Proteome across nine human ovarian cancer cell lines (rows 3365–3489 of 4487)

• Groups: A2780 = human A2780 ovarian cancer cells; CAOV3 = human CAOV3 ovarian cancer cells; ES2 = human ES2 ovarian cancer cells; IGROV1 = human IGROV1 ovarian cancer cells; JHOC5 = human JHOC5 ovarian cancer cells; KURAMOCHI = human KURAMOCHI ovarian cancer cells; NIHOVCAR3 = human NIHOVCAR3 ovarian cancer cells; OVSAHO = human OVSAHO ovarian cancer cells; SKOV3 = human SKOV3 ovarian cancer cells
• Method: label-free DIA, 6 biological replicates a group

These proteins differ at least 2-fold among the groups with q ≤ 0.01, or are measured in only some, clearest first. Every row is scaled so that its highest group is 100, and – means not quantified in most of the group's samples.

gene name	accession	A2780	CAOV3	ES2	IGROV1	JHOC5	KURAMOCHI	NIHOVCAR3	OVSAHO	SKOV3
MMTAG2	Q9BU76	100	71	34	83	92	34	–	39	–
SPAG1	Q07617	–	94	–	32	100	19	–	–	33
MRPS16	Q9Y3D3	72	35	95	91	100	74	100	93	37
PTS	Q03393	–	100	–	32	–	58	–	78	47
POLE4	Q9NR33	25	100	58	51	41	–	40	27	57
ODR4	Q5SWX8	53	55	61	89	85	64	100	88	38
BET1L	Q9NYM9	100	85	78	50	–	56	32	100	81
MED29	Q9NX70	25	26	28	26	40	39	100	27	29
NDUFB5	O43674	83	55	58	53	80	75	88	100	45
NIPSNAP2	O75323	67	61	65	100	56	94	58	65	45
GNB4	Q9HAV0	30	42	51	43	52	34	–	–	100
CGGBP1	Q9UFW8	95	100	81	62	78	49	92	55	91
NOP14	P78316	82	49	100	70	55	49	55	64	42
ARIH2	O95376	100	39	68	64	45	59	92	39	36
GPR107	Q5VW38	56	50	31	30	40	85	100	28	–
SDF2	Q99470	21	38	–	45	–	61	100	67	26
OTOA	Q7RTW8	100	–	47	–	–	–	23	–	–
HIP1	O00291	54	52	75	62	–	60	34	100	–
PTPRJ	Q12913	–	48	87	100	52	25	79	59	65
SMAP1	Q8IYB5	52	90	49	–	80	66	57	63	100
CUX1	P39880	24	38	90	100	47	81	90	47	95
THYN1	Q9P016	100	61	33	80	90	58	37	53	52
AGO2	Q9UKV8	61	40	86	72	68	100	86	69	39
DPYSL5	Q9BPU6	78	41	87	100	40	57	63	82	58
SRR	Q9GZT4	67	–	38	–	44	100	–	–	25
SPINT1	O43278	–	100	–	22	–	–	95	–	–
SLC35E1	Q96K37	70	73	33	54	36	34	42	100	49
SRGAP2	O75044	61	32	56	81	64	100	57	60	83
ANO10	Q9NW15	–	67	44	26	37	46	34	39	100
CAMSAP2	Q08AD1	64	45	48	30	100	63	44	45	73
POGLUT3	Q7Z4H8	100	26	61	–	–	14	26	–	23
RBL1	P28749	100	–	26	–	–	–	61	87	16
EIF1	P41567	67	72	90	73	94	38	85	74	100
PRKAG1	P54619	55	100	42	90	56	42	84	89	79
CES2	O00748	–	10	–	–	–	–	–	–	100
GTPBP10	A4D1E9	54	52	100	53	41	40	64	85	–
HID1	Q8IV36	–	19	–	–	–	–	100	59	–
ANKRD40	Q6AI12	–	–	33	–	100	–	–	–	–
CPM	P14384	–	–	–	–	23	15	100	–	–
RBBP9	O75884	39	63	36	36	59	67	58	62	100
VBP1	P61758	82	50	85	62	100	59	74	76	74
MDP1	Q86V88	100	40	45	61	53	54	49	41	59
PVR	P15151	42	60	44	48	100	59	48	–	68
NFKBIB	Q15653	31	43	88	58	54	85	100	42	59
INTS2	Q9H0H0	94	27	100	89	56	39	85	42	36
TMEM97	Q5BJF2	75	83	51	100	44	60	76	62	59
CPNE8	Q86YQ8	100	–	31	63	–	–	96	–	–
NUBP1	P53384	83	41	76	100	96	74	62	44	69
MRTFA	Q969V6	90	–	–	100	75	–	21	–	69
CIB1	Q99828	–	45	–	–	–	–	100	19	–
RABEP2	Q9H5N1	–	100	70	26	34	49	35	72	65
ZC3HC1	Q86WB0	89	52	66	68	60	100	64	89	45
RBM15	Q96T37	100	75	72	89	75	88	72	88	46
COQ8A	Q8NI60	68	72	52	69	45	78	49	100	33
CMSS1	Q9BQ75	40	33	100	42	61	29	51	27	44
CNOT11	Q9UKZ1	100	94	62	80	99	30	90	56	52
DAG1	Q14118	100	23	–	46	20	31	40	45	25
WDR5	P61964	81	48	77	76	61	69	100	68	53
DCBLD2	Q96PD2	–	40	53	35	100	45	30	–	38
ABL2	P42684	65	–	68	53	100	57	30	37	56
MT-ND5	P03915	78	37	74	43	100	27	74	69	43
CALM1/CALM2/CALM3	P0DP23	56	69	67	97	46	100	50	59	78
SRSF5	Q13243	100	77	65	86	73	66	43	75	63
RBM42	Q9BTD8	63	84	41	68	67	65	54	100	–
NDUFAF3	Q9BU61	94	65	72	85	100	47	74	67	82
NECAP2	Q9NVZ3	48	51	64	44	81	98	46	42	100
UXT	Q9UBK9	100	–	93	22	39	67	98	71	21
WWC1	Q8IX03	43	21	33	81	100	20	34	23	–
ARFGEF1	Q9Y6D6	38	96	61	73	100	78	79	44	48
PRNP	P04156	–	78	100	–	30	–	–	–	49
SVIP	Q8NHG7	–	100	45	–	39	–	43	27	43
OGDHL	Q9ULD0	–	59	–	42	–	44	25	100	–
NAB2	Q15742	100	39	22	–	–	–	60	40	–
SNX12	Q9UMY4	50	98	67	39	79	67	66	88	100
CYHR1	Q6ZMK1	–	100	34	29	37	68	59	58	–
SEPTIN3	Q9UH03	34	100	–	–	–	52	–	23	–
FAM83D	Q9H4H8	37	–	86	38	70	31	100	77	33
MMADHC	Q9H3L0	–	31	85	23	41	–	100	–	39
ARL6IP6	Q8N6S5	71	83	62	100	52	92	38	–	80
ZC3H4	Q9UPT8	82	66	100	77	62	82	79	42	60
ATG9A	Q7Z3C6	86	49	39	73	46	74	88	62	100
STARD10	Q9Y365	–	100	–	39	28	–	–	–	–
EXOC3	O60645	37	100	39	41	44	64	85	74	62
CHMP7	Q8WUX9	45	58	39	47	67	100	63	35	67
MRPS2	Q9Y399	88	84	93	100	93	96	76	83	46
UBL7	Q96S82	53	66	29	19	69	100	50	32	55
STT3B	Q8TCJ2	88	65	72	74	60	100	87	58	50
NCK2	O43639	52	80	100	87	88	75	30	38	49
GBP2	P32456	–	–	–	–	–	100	55	33	–
ABRAXAS2	Q15018	67	39	78	67	69	57	75	100	71
MAP2	P11137	43	70	–	–	100	83	34	27	34
ZFP36L1	Q07352	–	–	–	92	100	–	15	–	93
SURF6	O75683	49	66	100	82	30	42	88	71	59
RBM12B	Q8IXT5	78	56	100	39	49	76	83	59	61
CCDC88A	Q3V6T2	56	–	37	40	–	85	–	–	100
PCDH1	Q08174	–	100	–	40	–	28	–	–	–
SLC25A20	O43772	60	49	–	35	59	100	68	47	44
SHCBP1	Q8NEM2	–	39	100	66	81	–	41	37	88
RIF1	Q5UIP0	92	53	100	77	47	37	90	52	53
POLR3F	Q9H1D9	87	–	100	–	77	52	60	42	31
SCAMP1	O15126	36	40	43	67	23	34	46	47	100
DIABLO	Q9NR28	50	58	44	69	65	100	68	53	70
NSMCE3	Q96MG7	96	61	100	97	62	34	56	–	66
KIAA1217	Q5T5P2	–	33	–	13	40	100	25	27	–
RETREG3	Q86VR2	70	100	34	59	68	95	36	58	80
OSBPL2	Q9H1P3	36	70	35	37	67	96	100	63	46
NDUFS4	O43181	88	73	55	65	88	39	60	100	85
ANKRD28	O15084	63	55	79	97	65	54	100	50	42
GTF3C2	Q8WUA4	89	53	58	100	39	74	77	85	54
KIF20A	O95235	–	33	55	54	39	32	46	100	40
CIT	O14578	47	50	100	51	68	–	37	29	77
POLR3A	O14802	100	–	44	32	48	37	32	49	35
GOLGA2	Q08379	66	67	54	48	51	77	89	62	100
NOP9	Q86U38	79	100	56	92	65	62	83	72	40
ZMYM4	Q5VZL5	100	35	26	56	49	98	91	97	48
MAP2K1	Q02750	63	100	64	50	40	48	47	49	63
ADRM1	Q16186	63	73	71	64	100	48	84	70	86
ELOA	Q14241	80	47	25	100	75	97	15	55	–
RBP7	Q96R05	–	100	–	–	–	–	31	–	–
SYMPK	Q92797	91	42	61	100	65	57	68	57	85
GTSF1	Q8WW33	–	–	–	–	100	–	–	22	–
DACH1	Q9UI36	–	–	–	14	–	100	–	–	–
SARG	Q9BW04	–	100	–	15	48	–	35	–	14
LGALS8	O00214	–	55	67	–	100	–	39	–	26
SAAL1	Q96ER3	86	–	71	72	50	43	100	41	40